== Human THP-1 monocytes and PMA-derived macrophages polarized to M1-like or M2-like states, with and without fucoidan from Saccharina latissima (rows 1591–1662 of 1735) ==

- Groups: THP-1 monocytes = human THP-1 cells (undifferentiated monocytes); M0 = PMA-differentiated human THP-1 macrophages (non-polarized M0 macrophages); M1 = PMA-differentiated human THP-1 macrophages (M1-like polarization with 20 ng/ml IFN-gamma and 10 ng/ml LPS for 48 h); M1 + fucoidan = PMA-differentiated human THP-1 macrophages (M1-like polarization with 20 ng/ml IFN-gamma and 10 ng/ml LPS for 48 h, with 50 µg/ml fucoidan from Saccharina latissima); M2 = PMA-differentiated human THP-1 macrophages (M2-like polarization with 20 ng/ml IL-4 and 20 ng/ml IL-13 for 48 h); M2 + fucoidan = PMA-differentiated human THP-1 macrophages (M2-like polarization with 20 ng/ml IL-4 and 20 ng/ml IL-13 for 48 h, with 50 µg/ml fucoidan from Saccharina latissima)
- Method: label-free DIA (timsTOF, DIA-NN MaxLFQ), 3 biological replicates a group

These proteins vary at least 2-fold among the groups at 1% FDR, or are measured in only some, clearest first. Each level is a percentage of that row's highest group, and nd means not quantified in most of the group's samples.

{"gene_name": "AP3M2", "accession": "P53677", "protein": "AP-3 complex subunit mu-2", "THP-1 monocytes": 38, "M0": 87, "M1": 75, "M1 + fucoidan": 100, "M2": 93, "M2 + fucoidan": 80}
{"gene_name": "HIKESHI", "accession": "Q53FT3", "protein": "Protein Hikeshi", "THP-1 monocytes": 100, "M0": 78, "M1": 47, "M1 + fucoidan": 55, "M2": 65, "M2 + fucoidan": 59}
{"gene_name": "PDCD6", "accession": "O75340", "protein": "Programmed cell death protein 6", "THP-1 monocytes": 48, "M0": 100, "M1": 83, "M1 + fucoidan": 79, "M2": 95, "M2 + fucoidan": 97}
{"gene_name": "TIMP3", "accession": "P35625", "protein": "Metalloproteinase inhibitor 3", "THP-1 monocytes": "nd", "M0": 100, "M1": 44, "M1 + fucoidan": 60, "M2": 77, "M2 + fucoidan": 51}
{"gene_name": "ARMC6", "accession": "Q6NXE6", "protein": "Armadillo repeat-containing protein 6", "THP-1 monocytes": 100, "M0": 45, "M1": 51, "M1 + fucoidan": 53, "M2": 51, "M2 + fucoidan": 51}
{"gene_name": "DIMT1", "accession": "Q9UNQ2", "protein": "Dimethyladenosine transferase", "THP-1 monocytes": 100, "M0": 51, "M1": 54, "M1 + fucoidan": 49, "M2": 60, "M2 + fucoidan": 55}
{"gene_name": "CES2", "accession": "O00748", "protein": "Cocaine esterase", "THP-1 monocytes": 39, "M0": 97, "M1": 100, "M1 + fucoidan": 76, "M2": 90, "M2 + fucoidan": 87}
{"gene_name": "CCDC137", "accession": "Q6PK04", "protein": "Coiled-coil domain-containing protein 137", "THP-1 monocytes": 100, "M0": 41, "M1": 50, "M1 + fucoidan": 60, "M2": 50, "M2 + fucoidan": 50}
{"gene_name": "YIF1B", "accession": "Q5BJH7", "protein": "Protein YIF1B", "THP-1 monocytes": 48, "M0": 97, "M1": 100, "M1 + fucoidan": 91, "M2": 96, "M2 + fucoidan": 87}
{"gene_name": "HAUS6", "accession": "Q7Z4H7", "protein": "HAUS augmin-like complex subunit 6", "THP-1 monocytes": 100, "M0": 50, "M1": 47, "M1 + fucoidan": 52, "M2": 60, "M2 + fucoidan": 51}
{"gene_name": "SMC5", "accession": "Q8IY18", "protein": "Structural maintenance of chromosomes protein 5", "THP-1 monocytes": 100, "M0": 57, "M1": "nd", "M1 + fucoidan": 80, "M2": 48, "M2 + fucoidan": 37}
{"gene_name": "HAUS4", "accession": "Q9H6D7", "protein": "HAUS augmin-like complex subunit 4", "THP-1 monocytes": 100, "M0": 54, "M1": 53, "M1 + fucoidan": 60, "M2": 49, "M2 + fucoidan": 47}
{"gene_name": "CRACR2A", "accession": "Q9BSW2", "protein": "EF-hand calcium-binding domain-containing protein 4B", "THP-1 monocytes": 100, "M0": 44, "M1": 42, "M1 + fucoidan": 45, "M2": 50, "M2 + fucoidan": 38}
{"gene_name": "TAX1BP1", "accession": "Q86VP1", "protein": "Tax1-binding protein 1", "THP-1 monocytes": 100, "M0": 57, "M1": 51, "M1 + fucoidan": 49, "M2": 49, "M2 + fucoidan": 58}
{"gene_name": "C2CD5", "accession": "Q86YS7", "protein": "C2 domain-containing protein 5", "THP-1 monocytes": 100, "M0": 55, "M1": 60, "M1 + fucoidan": 54, "M2": 53, "M2 + fucoidan": 48}
{"gene_name": "FBXO30", "accession": "Q8TB52", "protein": "F-box only protein 30", "THP-1 monocytes": 100, "M0": 48, "M1": 49, "M1 + fucoidan": 49, "M2": 59, "M2 + fucoidan": 52}
{"gene_name": "RAPGEF1", "accession": "Q13905", "protein": "Rap guanine nucleotide exchange factor 1", "THP-1 monocytes": 44, "M0": 100, "M1": 88, "M1 + fucoidan": 92, "M2": 90, "M2 + fucoidan": 69}
{"gene_name": "QPRT", "accession": "Q15274", "protein": "Nicotinate-nucleotide pyrophosphorylase [carboxylating]", "THP-1 monocytes": 54, "M0": 83, "M1": 48, "M1 + fucoidan": 58, "M2": 100, "M2 + fucoidan": 90}
{"gene_name": "ITGA7", "accession": "Q13683", "protein": "Integrin alpha-7", "THP-1 monocytes": 100, "M0": "nd", "M1": "nd", "M1 + fucoidan": "nd", "M2": 43, "M2 + fucoidan": "nd"}
{"gene_name": "CTDSP1", "accession": "Q9GZU7", "protein": "Carboxy-terminal domain RNA polymerase II polypeptide A small phosphatase 1", "THP-1 monocytes": 95, "M0": 100, "M1": 54, "M1 + fucoidan": 76, "M2": 52, "M2 + fucoidan": 46}
{"gene_name": "CERS6", "accession": "Q6ZMG9", "protein": "Ceramide synthase 6", "THP-1 monocytes": 39, "M0": 70, "M1": 77, "M1 + fucoidan": 100, "M2": 74, "M2 + fucoidan": 63}
{"gene_name": "NDUFB4", "accession": "O95168", "protein": "NADH dehydrogenase [ubiquinone] 1 beta subcomplex subunit 4", "THP-1 monocytes": 49, "M0": 100, "M1": 85, "M1 + fucoidan": 83, "M2": 94, "M2 + fucoidan": 81}
{"gene_name": "MGMT", "accession": "P16455", "protein": "Methylated-DNA--protein-cysteine methyltransferase", "THP-1 monocytes": 100, "M0": 54, "M1": 47, "M1 + fucoidan": 54, "M2": 52, "M2 + fucoidan": 55}
{"gene_name": "SLC35E1", "accession": "Q96K37", "protein": "Solute carrier family 35 member E1", "THP-1 monocytes": 49, "M0": 87, "M1": 81, "M1 + fucoidan": 100, "M2": 84, "M2 + fucoidan": 74}
{"gene_name": "CST3", "accession": "P01034", "protein": "Cystatin-C", "THP-1 monocytes": 100, "M0": 53, "M1": 58, "M1 + fucoidan": 50, "M2": 50, "M2 + fucoidan": 50}
{"gene_name": "IL17RA", "accession": "Q96F46", "protein": "Interleukin-17 receptor A", "THP-1 monocytes": 100, "M0": 47, "M1": 51, "M1 + fucoidan": 57, "M2": 68, "M2 + fucoidan": 69}
{"gene_name": "PEX13", "accession": "Q92968", "protein": "Peroxisomal membrane protein PEX13", "THP-1 monocytes": 48, "M0": 100, "M1": 82, "M1 + fucoidan": 89, "M2": 96, "M2 + fucoidan": 96}
{"gene_name": "PRMT7", "accession": "Q9NVM4", "protein": "Protein arginine N-methyltransferase 7", "THP-1 monocytes": 100, "M0": 58, "M1": 44, "M1 + fucoidan": 44, "M2": 44, "M2 + fucoidan": 52}
{"gene_name": "HMG20A", "accession": "Q9NP66", "protein": "High mobility group protein 20A", "THP-1 monocytes": 100, "M0": 54, "M1": 55, "M1 + fucoidan": 55, "M2": 54, "M2 + fucoidan": 50}
{"gene_name": "C2CD2L", "accession": "O14523", "protein": "Phospholipid transfer protein C2CD2L", "THP-1 monocytes": 45, "M0": 95, "M1": 95, "M1 + fucoidan": 92, "M2": 100, "M2 + fucoidan": 97}
{"gene_name": "NEK5", "accession": "Q6P3R8", "protein": "Serine/threonine-protein kinase Nek5", "THP-1 monocytes": "nd", "M0": 66, "M1": 100, "M1 + fucoidan": 88, "M2": "nd", "M2 + fucoidan": 87}
{"gene_name": "GGH", "accession": "Q92820", "protein": "Gamma-glutamyl hydrolase", "THP-1 monocytes": 100, "M0": 66, "M1": 49, "M1 + fucoidan": 53, "M2": 52, "M2 + fucoidan": 58}
{"gene_name": "NDUFA6", "accession": "P56556", "protein": "NADH dehydrogenase [ubiquinone] 1 alpha subcomplex subunit 6", "THP-1 monocytes": 48, "M0": 87, "M1": 85, "M1 + fucoidan": 100, "M2": 93, "M2 + fucoidan": 86}
{"gene_name": "COX7C", "accession": "P15954", "protein": "Cytochrome c oxidase subunit 7C, mitochondrial", "THP-1 monocytes": 38, "M0": 100, "M1": 84, "M1 + fucoidan": 65, "M2": 77, "M2 + fucoidan": 84}
{"gene_name": "TMEM164", "accession": "Q5U3C3", "protein": "Transmembrane protein 164", "THP-1 monocytes": 39, "M0": 100, "M1": 90, "M1 + fucoidan": 87, "M2": 53, "M2 + fucoidan": 59}
{"gene_name": "UBE2E2", "accession": "Q96LR5", "protein": "Ubiquitin-conjugating enzyme E2 E2", "THP-1 monocytes": 100, "M0": "nd", "M1": 72, "M1 + fucoidan": 69, "M2": 41, "M2 + fucoidan": "nd"}
{"gene_name": "SLC37A2", "accession": "Q8TED4", "protein": "Glucose-6-phosphate exchanger SLC37A2", "THP-1 monocytes": "nd", "M0": 100, "M1": 56, "M1 + fucoidan": 87, "M2": 68, "M2 + fucoidan": 67}
{"gene_name": "PHC3", "accession": "Q8NDX5", "protein": "Polyhomeotic-like protein 3", "THP-1 monocytes": 100, "M0": 40, "M1": 54, "M1 + fucoidan": 55, "M2": 54, "M2 + fucoidan": 46}
{"gene_name": "GTPBP2", "accession": "Q9BX10", "protein": "GTP-binding protein 2", "THP-1 monocytes": 100, "M0": 63, "M1": 79, "M1 + fucoidan": 67, "M2": 46, "M2 + fucoidan": 48}
{"gene_name": "CYBC1", "accession": "Q9BQA9", "protein": "Cytochrome b-245 chaperone 1", "THP-1 monocytes": 48, "M0": 94, "M1": 91, "M1 + fucoidan": 96, "M2": 100, "M2 + fucoidan": 79}
{"gene_name": "MSRA", "accession": "Q9UJ68", "protein": "Mitochondrial peptide methionine sulfoxide reductase", "THP-1 monocytes": 40, "M0": 72, "M1": 73, "M1 + fucoidan": 84, "M2": 89, "M2 + fucoidan": 100}
{"gene_name": "RPE", "accession": "Q96AT9", "protein": "Ribulose-phosphate 3-epimerase", "THP-1 monocytes": 100, "M0": 56, "M1": 49, "M1 + fucoidan": 50, "M2": 56, "M2 + fucoidan": 55}
{"gene_name": "GEMIN8", "accession": "Q9NWZ8", "protein": "Gem-associated protein 8", "THP-1 monocytes": 100, "M0": "nd", "M1": "nd", "M1 + fucoidan": "nd", "M2": 44, "M2 + fucoidan": 67}
{"gene_name": "RAB43", "accession": "Q86YS6", "protein": "Ras-related protein Rab-43", "THP-1 monocytes": 43, "M0": 89, "M1": 100, "M1 + fucoidan": 67, "M2": 69, "M2 + fucoidan": 66}
{"gene_name": "TGFBR1", "accession": "P36897", "protein": "TGF-beta receptor type-1", "THP-1 monocytes": 100, "M0": 54, "M1": 59, "M1 + fucoidan": 64, "M2": 57, "M2 + fucoidan": 44}
{"gene_name": "SYTL1", "accession": "Q8IYJ3", "protein": "Synaptotagmin-like protein 1", "THP-1 monocytes": 100, "M0": "nd", "M1": "nd", "M1 + fucoidan": "nd", "M2": "nd", "M2 + fucoidan": 47}
{"gene_name": "MVB12B", "accession": "Q9H7P6", "protein": "Multivesicular body subunit 12B", "THP-1 monocytes": 100, "M0": "nd", "M1": "nd", "M1 + fucoidan": 52, "M2": 56, "M2 + fucoidan": 45}
{"gene_name": "PIAS1", "accession": "O75925", "protein": "E3 SUMO-protein ligase PIAS1", "THP-1 monocytes": 100, "M0": 51, "M1": 68, "M1 + fucoidan": 48, "M2": 45, "M2 + fucoidan": 66}
{"gene_name": "HAUS2", "accession": "Q9NVX0", "protein": "HAUS augmin-like complex subunit 2", "THP-1 monocytes": 100, "M0": "nd", "M1": 76, "M1 + fucoidan": 48, "M2": 43, "M2 + fucoidan": 57}
{"gene_name": "ABHD13", "accession": "Q7L211", "protein": "Protein ABHD13", "THP-1 monocytes": 40, "M0": 81, "M1": 79, "M1 + fucoidan": 100, "M2": 94, "M2 + fucoidan": 69}
{"gene_name": "FANCD2", "accession": "Q9BXW9", "protein": "Fanconi anemia group D2 protein", "THP-1 monocytes": 100, "M0": "nd", "M1": "nd", "M1 + fucoidan": 42, "M2": "nd", "M2 + fucoidan": "nd"}
{"gene_name": "GPATCH4", "accession": "Q5T3I0", "protein": "G patch domain-containing protein 4", "THP-1 monocytes": 100, "M0": "nd", "M1": 45, "M1 + fucoidan": 45, "M2": 49, "M2 + fucoidan": 50}
{"gene_name": "MT-ATP8", "accession": "P03928", "protein": "ATP synthase F(0) complex subunit 8", "THP-1 monocytes": 48, "M0": 88, "M1": 100, "M1 + fucoidan": 77, "M2": 96, "M2 + fucoidan": 96}
{"gene_name": "SLC26A6", "accession": "Q9BXS9", "protein": "Solute carrier family 26 member 6", "THP-1 monocytes": 40, "M0": 100, "M1": 88, "M1 + fucoidan": 74, "M2": 99, "M2 + fucoidan": 78}
{"gene_name": "AKAP13", "accession": "Q12802", "protein": "A-kinase anchor protein 13", "THP-1 monocytes": 44, "M0": 68, "M1": 100, "M1 + fucoidan": 97, "M2": 77, "M2 + fucoidan": 78}
{"gene_name": "DAG1", "accession": "Q14118", "protein": "Dystroglycan 1", "THP-1 monocytes": 100, "M0": 51, "M1": 72, "M1 + fucoidan": 47, "M2": 54, "M2 + fucoidan": 49}
{"gene_name": "SMC6", "accession": "Q96SB8", "protein": "Structural maintenance of chromosomes protein 6", "THP-1 monocytes": 100, "M0": 55, "M1": "nd", "M1 + fucoidan": 69, "M2": 52, "M2 + fucoidan": 41}
{"gene_name": "HECA", "accession": "Q9UBI9", "protein": "Headcase protein homolog", "THP-1 monocytes": 45, "M0": 86, "M1": "nd", "M1 + fucoidan": 100, "M2": 95, "M2 + fucoidan": 63}
{"gene_name": "RIPK2", "accession": "O43353", "protein": "Receptor-interacting serine/threonine-protein kinase 2", "THP-1 monocytes": 100, "M0": 57, "M1": 56, "M1 + fucoidan": 47, "M2": 49, "M2 + fucoidan": 57}
{"gene_name": "LPCAT3", "accession": "Q6P1A2", "protein": "Lysophospholipid acyltransferase 5", "THP-1 monocytes": 49, "M0": 86, "M1": 91, "M1 + fucoidan": 100, "M2": 73, "M2 + fucoidan": 76}
{"gene_name": "LYRM2", "accession": "Q9NU23", "protein": "LYR motif-containing protein 2", "THP-1 monocytes": 44, "M0": 69, "M1": 100, "M1 + fucoidan": 80, "M2": 64, "M2 + fucoidan": 52}
{"gene_name": "ZFPL1", "accession": "O95159", "protein": "Zinc finger protein-like 1", "THP-1 monocytes": 46, "M0": 80, "M1": 100, "M1 + fucoidan": 85, "M2": 86, "M2 + fucoidan": 73}
{"gene_name": "TDP2", "accession": "O95551", "protein": "Tyrosyl-DNA phosphodiesterase 2", "THP-1 monocytes": 100, "M0": 66, "M1": 59, "M1 + fucoidan": 59, "M2": 50, "M2 + fucoidan": 45}
{"gene_name": "FADS1", "accession": "O60427", "protein": "Acyl-CoA (8-3)-desaturase", "THP-1 monocytes": 100, "M0": "nd", "M1": "nd", "M1 + fucoidan": 48, "M2": "nd", "M2 + fucoidan": 47}
{"gene_name": "THBD", "accession": "P07204", "protein": "Thrombomodulin", "THP-1 monocytes": 100, "M0": 74, "M1": "nd", "M1 + fucoidan": 53, "M2": 44, "M2 + fucoidan": 95}
{"gene_name": "LAPTM5", "accession": "Q13571", "protein": "Lysosomal-associated transmembrane protein 5", "THP-1 monocytes": 46, "M0": 81, "M1": 100, "M1 + fucoidan": 99, "M2": 68, "M2 + fucoidan": 60}
{"gene_name": "ASDURF", "accession": "L0R819", "protein": "ASNSD1 upstream open reading frame protein", "THP-1 monocytes": 100, "M0": 70, "M1": 58, "M1 + fucoidan": 43, "M2": 40, "M2 + fucoidan": 58}
{"gene_name": "FBXO6", "accession": "Q9NRD1", "protein": "F-box only protein 6", "THP-1 monocytes": 56, "M0": "nd", "M1": 100, "M1 + fucoidan": 84, "M2": 46, "M2 + fucoidan": 51}
{"gene_name": "MCEMP1", "accession": "Q8IX19", "protein": "Mast cell-expressed membrane protein 1", "THP-1 monocytes": 100, "M0": 52, "M1": "nd", "M1 + fucoidan": "nd", "M2": 62, "M2 + fucoidan": 44}
{"gene_name": "TMED2", "accession": "Q15363", "protein": "Transmembrane emp24 domain-containing protein 2", "THP-1 monocytes": 47, "M0": 90, "M1": 100, "M1 + fucoidan": 97, "M2": 81, "M2 + fucoidan": 97}
{"gene_name": "PGPEP1", "accession": "Q9NXJ5", "protein": "Pyroglutamyl-peptidase 1", "THP-1 monocytes": 49, "M0": 93, "M1": 85, "M1 + fucoidan": 100, "M2": 88, "M2 + fucoidan": 98}
{"gene_name": "PTPRO", "accession": "Q16827", "protein": "Receptor-type tyrosine-protein phosphatase O", "THP-1 monocytes": "nd", "M0": 76, "M1": 95, "M1 + fucoidan": 100, "M2": 44, "M2 + fucoidan": 72}